Title: Serine/threonine phosphorylation sites across human pancreatic cancer cell lines and HCT116 colon cancer cells [1-262 of 4194]

Seven established human pancreatic ductal adenocarcinoma cell lines and the HCT116 colorectal cancer line were grown to near confluence and lysed. After trypsin digestion and removal of phosphotyrosine peptides by antibody capture, the remaining phosphopeptides were enriched on Fe(III)-IMAC and measured label-free. The study used these profiles to infer which kinases are hyperactive in each line and to choose kinase inhibitor combinations.

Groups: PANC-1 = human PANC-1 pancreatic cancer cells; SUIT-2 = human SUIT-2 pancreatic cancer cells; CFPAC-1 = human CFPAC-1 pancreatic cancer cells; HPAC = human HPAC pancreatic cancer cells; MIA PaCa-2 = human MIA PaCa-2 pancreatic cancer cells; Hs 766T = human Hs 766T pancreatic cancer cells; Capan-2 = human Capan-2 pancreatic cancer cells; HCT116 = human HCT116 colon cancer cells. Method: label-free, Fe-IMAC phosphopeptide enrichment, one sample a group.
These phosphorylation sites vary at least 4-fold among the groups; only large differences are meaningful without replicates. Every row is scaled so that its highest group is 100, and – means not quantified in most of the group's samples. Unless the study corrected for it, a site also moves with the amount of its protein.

Symbol,Residue,Protein id,Protein,PANC-1,SUIT-2,CFPAC-1,HPAC,MIA PaCa-2,Hs 766T,Capan-2,HCT116
CFL1,S3,P23528,Cofilin-1,<1,<1,<1,<1,2,100,2,8
VIM,S56,P08670,Vimentin,100,26,13,–,11,–,–,–
CANX,S583,P27824,Calnexin,<1,100,<1,–,–,67,<1,62
HSPB1,S82,P04792,Heat shock protein beta-1,45,14,14,21,14,21,31,100
LMNA,S390,P02545,Prelamin-A/C,45,29,40,27,14,100,33,42
NCL,S67,P19338,Nucleolin,60,52,9,13,63,71,34,100
CARHSP1,S52,Q9Y2V2,Calcium-regulated heat-stable protein 1,67,33,42,34,21,29,100,17
KRT8,S24,P05787,"Keratin, type II cytoskeletal 8",47,20,45,100,34,11,41,8
H1-5,S18,P16401,Histone H1.5,75,57,24,9,88,100,64,–
HMGA1,S102 and/or S103,P17096,High mobility group protein HMG-I/HMG-Y,8,40,54,44,48,11,43,100
KRT19,S35,P08727,"Keratin, type I cytoskeletal 19",39,8,100,83,9,–,32,10
AHNAK,S135,Q09666,Neuroblast differentiation-associated protein AHNAK,17,31,100,93,11,53,27,10
NCL,S563,P19338,Nucleolin,55,55,19,39,70,27,20,100
MYH9,S1943,P35579,Myosin-9,41,19,48,100,15,35,17,19
KRT8,T431,P05787,"Keratin, type II cytoskeletal 8",1,36,<1,100,–,<1,<1,<1
CTNND1,S268,O60716,Catenin delta-1,11,<1,55,70,6,24,100,22
DSTN,S3,P60981,Destrin,<1,41,100,64,63,90,<1,6
AHNAK,S5841,Q09666,Neuroblast differentiation-associated protein AHNAK,100,41,38,55,23,33,22,2
AKAP12,S598,Q02952,A-kinase anchor protein 12,37,27,16,–,35,–,11,100
LMNA,S392,P02545,Prelamin-A/C,58,30,38,36,18,100,28,23
HMGA1,S99,P17096,High mobility group protein HMG-I/HMG-Y,48,69,100,64,84,23,81,75
LAD1,S394,O00515,Ladinin-1,–,<1,100,10,–,–,26,8
CTTN,S417,Q14247,Src substrate cortactin,46,29,32,100,14,19,26,20
EIF3J,S11,O75822,Eukaryotic translation initiation factor 3 subunit J,100,48,36,<1,<1,59,45,35
RTN4,S15,Q9NQC3,Reticulon-4,2,<1,97,83,<1,79,100,93
TPI1,S21,P60174,Triosephosphate isomerase,23,31,42,100,98,30,56,42
PGM1,S117,P36871,Phosphoglucomutase-1,65,28,100,57,49,24,48,45
DPYSL3,S522,Q14195,Dihydropyrimidinase-related protein 3,<1,100,22,13,2,30,5,<1
KRT18,S7,P05783,"Keratin, type I cytoskeletal 18",44,23,44,100,52,<1,73,–
NPM1,S125,P06748,Nucleophosmin,3,2,4,3,6,2,100,2
CTNND1,S252,O60716,Catenin delta-1,11,–,56,61,7,19,100,20
EEF1D,S133,P29692,Elongation factor 1-delta,100,25,8,6,10,11,9,14
CTNND1,S230,O60716,Catenin delta-1,19,–,75,56,5,30,100,16
CTTN,S418,Q14247,Src substrate cortactin,58,48,30,100,38,29,54,19
CTTN,T401 and/or S405,Q14247,Src substrate cortactin,35,34,27,100,20,26,41,12
IGF2R,S2409,P11717,Cation-independent mannose-6-phosphate receptor,100,27,15,13,26,11,11,11
KRT8,S432,P05787,"Keratin, type II cytoskeletal 8",5,3,4,17,100,46,3,58
RPL14,S139,P50914,Large ribosomal subunit protein eL14,48,44,9,2,55,12,10,100
RSL1D1,S361,O76021,Ribosomal L1 domain-containing protein 1,51,25,10,28,50,44,27,100
PAK4,S181,O96013,Serine/threonine-protein kinase PAK 4,100,16,21,12,9,12,16,5
AHNAK,S93,Q09666,Neuroblast differentiation-associated protein AHNAK,100,37,58,53,39,24,17,4
TJP2,S266,Q9UDY2,Tight junction protein 2,9,11,31,100,21,9,43,7
ERRFI1,S251,Q9UJM3,ERBB receptor feedback inhibitor 1,100,43,11,14,8,3,10,66
TJP2,S244,Q9UDY2,Tight junction protein 2,9,14,34,100,25,13,48,12
AHNAK,S5110,Q09666,Neuroblast differentiation-associated protein AHNAK,72,69,100,98,28,61,32,6
CRAMP1,S338,Q96RY5,Protein cramped-like,–,–,6,18,28,100,–,–
ZDHHC8,S725,Q9ULC8,Palmitoyltransferase ZDHHC8,38,54,–,18,28,100,–,<1
CCDC86,S47,Q9H6F5,Coiled-coil domain-containing protein 86,22,41,10,17,64,60,28,100
PPP1R14A,S26,Q96A00,Protein phosphatase 1 regulatory subunit 14A,100,–,<1,–,<1,3,–,–
PA2G4,S2,Q9UQ80,Proliferation-associated protein 2G4,82,81,43,100,94,24,71,49
CAV1,S37,Q03135,Caveolin-1,12,42,9,7,63,100,3,2
H1-4,T18,P10412,Histone H1.4,37,40,13,5,86,93,74,100
DAP,S3,P51397,Death-associated protein 1,7,7,3,100,17,55,29,7
CTTN,T411,Q14247,Src substrate cortactin,–,–,–,100,21,24,37,15
TTLL12,S16,Q14166,Tubulin--tyrosine ligase-like protein 12,21,59,72,100,14,18,36,23
GFPT1,S261,Q06210,Glutamine--fructose-6-phosphate aminotransferase [isomerizing] 1,58,31,–,–,46,48,100,10
MTOR,T1162,P42345,Serine/threonine-protein kinase mTOR,34,9,8,12,12,20,27,100
UNC93B1,S547 and/or S550,Q9H1C4,Protein unc-93 homolog B1,8,15,18,100,13,17,35,14
HSPH1,S809,Q92598,Heat shock protein 105 kDa,38,65,15,34,92,100,68,4
NSUN2,S743 and/or S751,Q08J23,RNA cytosine C(5)-methyltransferase NSUN2,18,37,35,100,21,48,26,33
CTPS1,S562,P17812,CTP synthase 1,100,28,45,41,22,64,23,33
PXN,S85,P49023,Paxillin,100,35,51,31,23,21,43,17
PSIP1,S275,O75475,PC4 and SFRS1-interacting protein,16,57,20,53,100,22,26,56
AHNAK2,S294,Q8IVF2,Protein AHNAK2,100,40,56,23,44,11,23,–
SRRM2,S2398,Q9UQ35,Serine/arginine repetitive matrix protein 2,37,25,27,28,26,11,19,100
PPAN,S359,Q9NQ55,Suppressor of SWI4 1 homolog,50,16,16,25,54,37,16,100
TJP1,S1617,Q07157,Tight junction protein 1,15,10,100,32,11,9,12,25
AKT2,T451,P31751,RAC-beta serine/threonine-protein kinase,100,4,2,7,2,1,5,1
CTNND1,S349,O60716,Catenin delta-1,11,<1,53,59,1,24,100,6
CTNND1,S352,O60716,Catenin delta-1,11,<1,53,59,–,24,100,6
DEK,S32,P35659,Protein DEK,46,43,67,65,57,75,100,18
KRT18,S34,P05783,"Keratin, type I cytoskeletal 18",56,29,59,100,95,56,23,20
PPP1R14A,S128,Q96A00,Protein phosphatase 1 regulatory subunit 14A,100,–,–,–,–,24,–,–
KRT7,S2,P08729,"Keratin, type II cytoskeletal 7",–,–,41,100,13,–,16,–
TCOF1,S583,Q13428,Treacle protein,60,100,–,16,40,32,27,90
PLEC,S4386,Q15149,Plectin,32,27,28,100,32,54,30,11
IGF2R,S2484,P11717,Cation-independent mannose-6-phosphate receptor,100,25,11,11,25,15,13,15
LAD1,S356,O00515,Ladinin-1,–,<1,100,28,<1,–,36,18
TMX1,S247,Q9H3N1,Thioredoxin-related transmembrane protein 1,38,34,100,46,20,21,74,19
FLNC,S2233,Q14315,Filamin-C,12,2,4,3,100,36,2,<1
TNIK,S680,Q9UKE5,TRAF2 and NCK-interacting protein kinase,<1,7,19,32,23,<1,14,100
AHNAK,S3426,Q09666,Neuroblast differentiation-associated protein AHNAK,65,35,100,53,27,21,5,<1
HDGF,S165,P51858,Hepatoma-derived growth factor,26,37,39,67,57,48,100,9
CAST,S243,P20810,Calpastatin,28,12,–,29,5,100,15,12
TNS3,S332,Q68CZ2,Tensin-3,100,42,27,17,38,43,33,4
TRA2B,T201,P62995,Transformer-2 protein homolog beta,100,40,25,28,17,1,30,72
TCOF1,S906,Q13428,Treacle protein,45,100,19,31,–,47,72,–
SRRM2,T2397,Q9UQ35,Serine/arginine repetitive matrix protein 2,57,43,–,43,–,20,–,100
SPTBN1,S2164,Q01082,"Spectrin beta chain, non-erythrocytic 1",26,38,100,–,16,–,–,–
AHNAK,S177,Q09666,Neuroblast differentiation-associated protein AHNAK,90,49,96,83,100,68,52,4
MCM2,S27,P49736,DNA replication licensing factor MCM2,49,45,24,56,87,36,74,100
RB1,T356,P06400,Retinoblastoma-associated protein,18,46,–,12,48,100,47,14
CCDC86,S91,Q9H6F5,Coiled-coil domain-containing protein 86,31,65,22,40,72,100,38,77
KRT7,S7,P08729,"Keratin, type II cytoskeletal 7",–,–,48,100,32,–,23,–
GPRC5A,S301,Q8NFJ5,Retinoic acid-induced protein 3,29,26,34,100,–,31,58,15
LMO7,S867,Q8WWI1,LIM domain only protein 7,4,6,55,100,8,21,15,1
MME,S6,P08473,Neprilysin,–,–,–,–,100,–,<1,–
NOP58,S502,Q9Y2X3,Nucleolar protein 58,71,51,60,100,30,22,31,32
KRT18,S10,P05783,"Keratin, type I cytoskeletal 18",4,4,4,14,5,100,–,33
LSR,S530,Q86X29,Lipolysis-stimulated lipoprotein receptor,8,10,29,100,2,–,27,61
LMO7,S988,Q8WWI1,LIM domain only protein 7,4,8,38,100,9,19,13,–
CTNNA1,S641,P35221,Catenin alpha-1,31,16,68,93,15,59,100,38
TJP2,S170 and/or S174,Q9UDY2,Tight junction protein 2,11,15,35,100,26,16,62,9
PLEC,S4616,Q15149,Plectin,36,–,39,100,36,–,–,7
PLEC,T4030,Q15149,Plectin,45,45,29,78,12,100,38,20
AFAP1,S668,Q8N556,Actin filament-associated protein 1,75,4,23,28,100,39,–,10
LASP1,T104,Q14847,LIM and SH3 domain protein 1,13,27,100,28,47,13,42,9
NIBAN2,S692 and/or S696,Q96TA1,Protein Niban 2,24,42,78,100,88,99,83,39
LMO7,S1593,Q8WWI1,LIM domain only protein 7,5,7,85,100,7,23,22,<1
NUCKS1,S181,Q9H1E3,Nuclear ubiquitous casein and cyclin-dependent kinase substrate 1,35,50,18,20,90,100,96,28
RIC8A,S436 and/or T441,Q9NPQ8,Chaperone Ric-8A,100,43,34,43,68,43,90,<1
USH2A,S3487,O75445,Usherin,18,100,45,17,39,57,13,10
SPTBN1,S2102,Q01082,"Spectrin beta chain, non-erythrocytic 1",44,61,100,72,27,31,35,19
LMNA,T19,P02545,Prelamin-A/C,6,4,8,8,3,13,100,7
CD44,S706,P16070,CD44 antigen,100,99,25,3,40,76,5,31
LMO7,S991,Q8WWI1,LIM domain only protein 7,2,8,51,100,6,26,–,–
TJP1,S617,Q07157,Tight junction protein 1,14,21,84,100,32,24,41,54
ACACA,S1259 and/or S1263,Q13085,Acetyl-CoA carboxylase 1,38,100,39,58,28,22,31,24
NES,S471,P48681,Nestin,100,42,24,–,39,5,–,2
PTMA,S2,P06454,Prothymosin alpha,38,40,25,69,63,58,100,65
MAP1B,S1818,P46821,Microtubule-associated protein 1B,–,–,100,12,–,–,–,–
SSH3,S9,Q8TE77,Protein phosphatase Slingshot homolog 3,15,7,35,100,15,12,57,17
BIN1,S331,O00499,Myc box-dependent-interacting protein 1,53,22,100,7,20,18,–,–
NCL,T121,P19338,Nucleolin,40,40,13,9,68,100,38,96
VIM,S459,P08670,Vimentin,100,51,–,–,39,1,<1,–
AHNAK,S2397,Q09666,Neuroblast differentiation-associated protein AHNAK,100,72,87,85,31,41,16,3
PCBP2,S189,Q15366,Poly(rC)-binding protein 2,100,84,37,30,19,30,27,45
YRDC,S37,Q86U90,Threonylcarbamoyl-AMP synthase,44,55,21,25,15,57,13,100
MYPN,S928,Q86TC9,Myopalladin,100,5,–,–,8,–,–,–
TCOF1,S156,Q13428,Treacle protein,40,92,10,20,78,66,45,100
MYO18A,S2020,Q92614,Unconventional myosin-XVIIIa,48,62,100,54,61,11,40,34
C1orf52,S158,Q8N6N3,UPF0690 protein C1orf52,49,70,25,58,66,47,31,100
FASN,T2204,P49327,Fatty acid synthase,14,18,100,21,5,18,47,63
ITGB4,T1530,P16144,Integrin beta-4,3,32,81,52,64,38,100,3
MYEF2,S17,Q9P2K5,Myelin expression factor 2,100,28,78,5,78,8,30,–
TMEM51,S115,Q9NW97,Transmembrane protein 51,29,33,100,27,–,6,44,22
SRRM2,S1320,Q9UQ35,Serine/arginine repetitive matrix protein 2,83,48,46,12,9,12,39,100
EPB41L2,S683,O43491,Band 4.1-like protein 2,100,83,27,25,69,10,20,7
LARP1,S548,Q6PKG0,La-related protein 1,100,87,90,61,82,56,82,22
TOMM22,S15,Q9NS69,Mitochondrial import receptor subunit TOM22 homolog,24,9,80,100,7,11,31,12
LMO7,S1510,Q8WWI1,LIM domain only protein 7,2,6,36,100,10,19,22,1
IFI16,S153,Q16666,Gamma-interferon-inducible protein 16,–,12,44,39,31,100,16,–
TJP2,S1159,Q9UDY2,Tight junction protein 2,9,12,28,100,33,16,62,7
AHNAK,S5752,Q09666,Neuroblast differentiation-associated protein AHNAK,67,28,37,84,100,45,31,3
FLNA,S1084,P21333,Filamin-A,38,22,100,15,14,25,10,10
KRT8,S74,P05787,"Keratin, type II cytoskeletal 8",25,18,32,100,15,7,19,14
CHMP2B,S199,Q9UQN3,Charged multivesicular body protein 2b,14,–,43,97,52,24,100,54
TOR1AIP1,S143,Q5JTV8,Torsin-1A-interacting protein 1,–,26,100,–,31,13,40,–
SZRD1,S107,Q7Z422,SUZ RNA-binding domain-containing,100,85,46,32,49,18,19,18
BAG3,S173,O95817,BAG family molecular chaperone regulator 3,100,44,51,16,13,75,16,46
KRT18,S53,P05783,"Keratin, type I cytoskeletal 18",47,14,23,100,13,4,5,17
MYH14,S1969,Q7Z406,Myosin-14,6,4,14,100,<1,–,35,–
TNKS1BP1,S983,Q9C0C2,182 kDa tankyrase-1-binding protein,37,–,52,46,48,100,66,9
ZNF185,S64,O15231,Zinc finger protein 185,17,<1,54,100,24,15,19,8
TSC22D4,T229,Q9Y3Q8,TSC22 domain family protein 4,31,19,–,100,24,22,29,8
TP53,S315,P04637,Cellular tumor antigen p53,33,86,<1,<1,100,19,–,2
MAP1B,S1427,P46821,Microtubule-associated protein 1B,86,30,100,12,–,7,3,3
SCEL,S475,O95171,Sciellin,–,–,30,100,3,<1,18,–
TNKS1BP1,S872,Q9C0C2,182 kDa tankyrase-1-binding protein,52,36,65,66,62,100,53,16
EPB41L1,S784,Q9H4G0,Band 4.1-like protein 1,–,14,40,45,6,100,52,4
EPB41L1,T475,Q9H4G0,Band 4.1-like protein 1,–,12,29,67,6,100,33,3
TRIP10,S296,Q15642,Cdc42-interacting protein 4,28,33,35,100,42,36,24,27
PACSIN2,S399,Q9UNF0,Protein kinase C and casein kinase substrate in neurons protein 2,31,25,100,71,–,24,15,12
PPFIBP1,S466,Q86W92,Liprin-beta-1,44,24,8,29,26,39,38,100
CTNND1,S346,O60716,Catenin delta-1,3,–,30,46,3,16,100,9
MAPK10,S2 and/or T13,P53779,Mitogen-activated protein kinase 10,100,–,–,–,–,<1,<1,<1
TNIK,S707,Q9UKE5,TRAF2 and NCK-interacting protein kinase,<1,6,17,33,30,–,17,100
NSFL1C,S114,Q9UNZ2,NSFL1 cofactor p47,53,22,100,37,39,31,70,47
TJP1,S912,Q07157,Tight junction protein 1,3,13,100,17,2,3,16,9
ANLN,S323,Q9NQW6,Anillin,71,66,30,15,100,51,27,21
EIF4G2,T508,P78344,Eukaryotic translation initiation factor 4 gamma 2,100,37,19,21,14,21,49,20
PKN2,S583,Q16513,Serine/threonine-protein kinase N2,18,20,55,100,20,46,42,14
NOLC1,S538,Q14978,Nucleolar and coiled-body phosphoprotein 1,25,41,10,35,42,12,20,100
HUWE1,S1907,Q7Z6Z7,E3 ubiquitin-protein ligase HUWE1,100,68,50,65,80,91,75,22
SQSTM1,T269,Q13501,Sequestosome-1,100,23,56,21,16,27,64,19
TMPO,S66 and/or S67,P42166,"Lamina-associated polypeptide 2, isoform alpha",18,32,33,22,68,91,43,100
SRRM2,S1326,Q9UQ35,Serine/arginine repetitive matrix protein 2,100,3,2,41,3,13,47,3
PML,S518 and/or S527 and/or S530,P29590,Protein PML,41,22,81,31,59,59,100,18
TRAFD1,S327,O14545,TRAF-type zinc finger domain-containing protein 1,36,31,100,20,22,22,28,46
PLEC,S1435,Q15149,Plectin,30,66,40,28,73,100,53,17
SH3GL1,S288,Q99961,Endophilin-A2,54,58,100,48,69,12,30,8
EVPL,S2025,Q92817,Envoplakin,15,2,65,100,4,10,26,2
DDX21,S89,Q9NR30,Nucleolar RNA helicase 2,67,83,8,20,91,93,18,100
KRT19,S13,P08727,"Keratin, type I cytoskeletal 19",7,4,100,84,2,–,37,–
BAIAP2L1,S414,Q9UHR4,BAR/IMD domain-containing adapter protein 2-like 1,99,33,28,100,14,9,39,18
PLEC,S1721,Q15149,Plectin,59,48,60,96,58,73,100,7
KRT8,S37,P05787,"Keratin, type II cytoskeletal 8",53,21,70,100,36,31,40,12
VIM,S73,P08670,Vimentin,100,–,–,–,58,<1,<1,–
SMARCC1,S328 and/or S330,Q92922,SWI/SNF complex subunit SMARCC1,29,10,14,39,24,15,38,100
LRATD2,T289,Q96KN1,Protein LRATD2,–,7,72,100,55,–,74,8
PALLD,S893,Q8WX93,Palladin,<1,6,7,24,3,100,2,70
INF2,S372,Q27J81,Inverted formin-2,32,21,100,23,20,21,34,5
TJP1,S125 and/or S131,Q07157,Tight junction protein 1,38,33,100,69,27,21,29,41
TCF12,S559,Q99081,Transcription factor 12,–,–,34,100,79,4,–,–
PAK4,T207,O96013,Serine/threonine-protein kinase PAK 4,100,19,32,15,15,7,24,10
ZNF185,S465,O15231,Zinc finger protein 185,12,1,100,79,54,28,18,5
DYNC1LI1,S516,Q9Y6G9,Cytoplasmic dynein 1 light intermediate chain 1,56,52,43,36,34,29,16,100
STT3B,S498 and/or S499,Q8TCJ2,Dolichyl-diphosphooligosaccharide--protein glycosyltransferase subunit STT3B,29,15,51,100,13,13,53,45
SH3KBP1,S587,Q96B97,SH3 domain-containing kinase-binding protein 1,94,6,100,9,8,11,52,8
PLEC,S4626 and/or S4630,Q15149,Plectin,15,14,19,100,22,39,46,–
PDCD4,S94,Q53EL6,Programmed cell death protein 4,72,85,67,–,–,21,100,–
LMO7,S1493,Q8WWI1,LIM domain only protein 7,2,7,61,100,8,21,22,1
EML4,S146,Q9HC35,Echinoderm microtubule-associated protein-like 4,55,80,100,89,24,13,92,24
SCEL,S91,O95171,Sciellin,–,–,18,100,–,<1,16,–
ILF3,S382,Q12906,Interleukin enhancer-binding factor 3,40,65,14,16,100,34,32,87
ITGB4,S1494,P16144,Integrin beta-4,7,41,100,49,49,39,89,1
STK10,S438,O94804,Serine/threonine-protein kinase 10,50,30,58,20,34,100,45,14
PRKACB/PRKACA/PRKACG,T198,P22694,cAMP-dependent protein kinase catalytic subunit beta,100,13,96,19,15,69,18,18
SQSTM1,S24,Q13501,Sequestosome-1,43,15,40,14,100,32,70,13
MAPK1,T185 and/or Y187,P28482,Mitogen-activated protein kinase 1,10,24,45,57,29,100,15,61
PRPF38A,S193 and/or S194 and/or S209,Q8NAV1,Pre-mRNA-splicing factor 38A,39,29,52,44,42,23,31,100
DPYSL3,S518,Q14195,Dihydropyrimidinase-related protein 3,–,100,28,–,2,18,4,–
DPYSL3,T509,Q14195,Dihydropyrimidinase-related protein 3,–,100,41,10,2,33,7,–
DBNL,S269,Q9UJU6,Drebrin-like protein,19,15,21,20,20,71,100,31
TJP2,S986,Q9UDY2,Tight junction protein 2,10,10,27,100,27,5,32,2
LMO7,T1424,Q8WWI1,LIM domain only protein 7,–,–,47,100,–,18,<1,3
KRT19,S22,P08727,"Keratin, type I cytoskeletal 19",20,6,100,69,6,–,35,9
PRRC2A,S1219,P48634,Protein PRRC2A,62,64,65,43,40,52,23,100
BAG3,S377,O95817,BAG family molecular chaperone regulator 3,34,30,81,12,8,100,14,62
PPP1R14A,S130,Q96A00,Protein phosphatase 1 regulatory subunit 14A,100,–,–,–,–,22,–,–
WIPF2,S235,Q8TF74,WAS/WASL-interacting protein family member 2,42,32,100,78,17,28,14,3
CFL2,S3,Q9Y281,Cofilin-2,100,45,60,22,100,26,77,2
RHPN2/RHPN2P1,S654,Q8IUC4,Rhophilin-2,100,13,41,82,11,3,15,12
TJP2,S130,Q9UDY2,Tight junction protein 2,16,23,55,100,46,29,87,18
EIF4G1,S1092,Q04637,Eukaryotic translation initiation factor 4 gamma 1,100,23,37,39,14,11,13,16
TRAFD1,S415,O14545,TRAF-type zinc finger domain-containing protein 1,40,25,100,21,26,22,35,59
PDLIM4,S112,P50479,PDZ and LIM domain protein 4,13,7,100,–,–,–,–,–
SARG,T456,Q9BW04,Specifically androgen-regulated gene protein,–,–,21,97,6,10,100,–
EIF4EBP1,S65,Q13541,Eukaryotic translation initiation factor 4E-binding protein 1,19,100,37,44,37,51,15,37
SRSF2,S26,Q01130,Serine/arginine-rich splicing factor 2,55,45,100,65,62,23,32,43
FLNB,T519,O75369,Filamin-B,7,22,31,100,19,32,12,3
IMUP,S29,Q9GZP8,Immortalization up-regulated protein,48,56,49,100,90,68,88,16
PABIR2,S115 and/or S119,Q7Z309,PABIR family member 2,35,100,7,14,17,19,15,44
KRT8,S34,P05787,"Keratin, type II cytoskeletal 8",–,28,70,100,35,32,37,19
DDX21,S121,Q9NR30,Nucleolar RNA helicase 2,72,52,22,29,77,69,17,100
IL1A,S87 and/or S104,P01583,Interleukin-1 alpha,–,–,–,–,100,3,–,–
NFATC2,S326,Q13469,"Nuclear factor of activated T-cells, cytoplasmic 2",3,<1,10,11,–,100,19,–
CCDC86,S58,Q9H6F5,Coiled-coil domain-containing protein 86,16,33,–,12,53,68,19,100
PARN,S619,O95453,Poly(A)-specific ribonuclease PARN,48,30,18,26,35,43,37,100
PLEC,S4622,Q15149,Plectin,17,16,12,100,27,45,65,3
LMO7,S926,Q8WWI1,LIM domain only protein 7,3,13,48,100,7,16,32,<1
RB1,S37,P06400,Retinoblastoma-associated protein,21,47,15,20,46,100,46,20
IGF2BP1,S181,Q9NZI8,Insulin-like growth factor 2 mRNA-binding protein 1,100,–,56,–,–,–,–,<1
UBE2E3,S8,Q969T4,Ubiquitin-conjugating enzyme E2 E3,48,23,61,57,45,100,89,38
ANO1,S974,Q5XXA6,Anoctamin-1,–,–,30,46,10,36,100,–
MAP1B,S831 and/or S832,P46821,Microtubule-associated protein 1B,–,37,100,13,–,6,2,2
CCDC6,S240 and/or S244,Q16204,Coiled-coil domain-containing protein 6,15,23,50,65,19,44,100,47
CLINT1,S299,Q14677,Clathrin interactor 1,100,83,61,37,18,38,44,39
AHNAK2,S280,Q8IVF2,Protein AHNAK2,100,38,55,18,32,12,17,<1
FKBP15,S956,Q5T1M5,FK506-binding protein 15,22,32,–,33,39,100,32,19
SPAG9,S733,O60271,C-Jun-amino-terminal kinase-interacting protein 4,100,50,33,20,17,6,13,7
EHD2,S438,Q9NZN4,EH domain-containing protein 2,12,2,10,5,32,100,9,3
CAVIN2,S293,O95810,Caveolae-associated protein 2,–,76,–,4,56,100,–,–
SAMD4B,S271,Q5PRF9,Protein Smaug homolog 2,100,–,13,10,7,16,11,12
RTN3,S30,O95197,Reticulon-3,68,46,51,100,5,36,85,24
PKN2,T958,Q16513,Serine/threonine-protein kinase N2,100,26,30,96,19,32,36,16
CARHSP1,S41,Q9Y2V2,Calcium-regulated heat-stable protein 1,39,26,27,21,19,23,100,21
TJP2,S430,Q9UDY2,Tight junction protein 2,7,12,29,100,20,12,47,–
TJP2,S424 and/or S431,Q9UDY2,Tight junction protein 2,7,12,29,100,20,12,47,10
NUMA1,S1757,Q14980,Nuclear mitotic apparatus protein 1,29,53,32,100,61,41,55,21
NCL,T76,P19338,Nucleolin,38,48,18,13,76,100,40,66
VIM,S430,P08670,Vimentin,100,21,16,–,32,1,–,–

Epithelial keratin sites such as KRT8 T431 peak sharply in HPAC, while vimentin S56 is highest in PANC-1 and is not detected in HPAC, Hs 766T, Capan-2 or HCT116, which fits PANC-1's more mesenchymal character. A few sites are close to line-specific, for example prominin-2 S818 in Capan-2 and the nucleophosmin S125 site, which is many-fold higher in Capan-2 than in any other line. Each line is a single sample, so small differences should not be overread.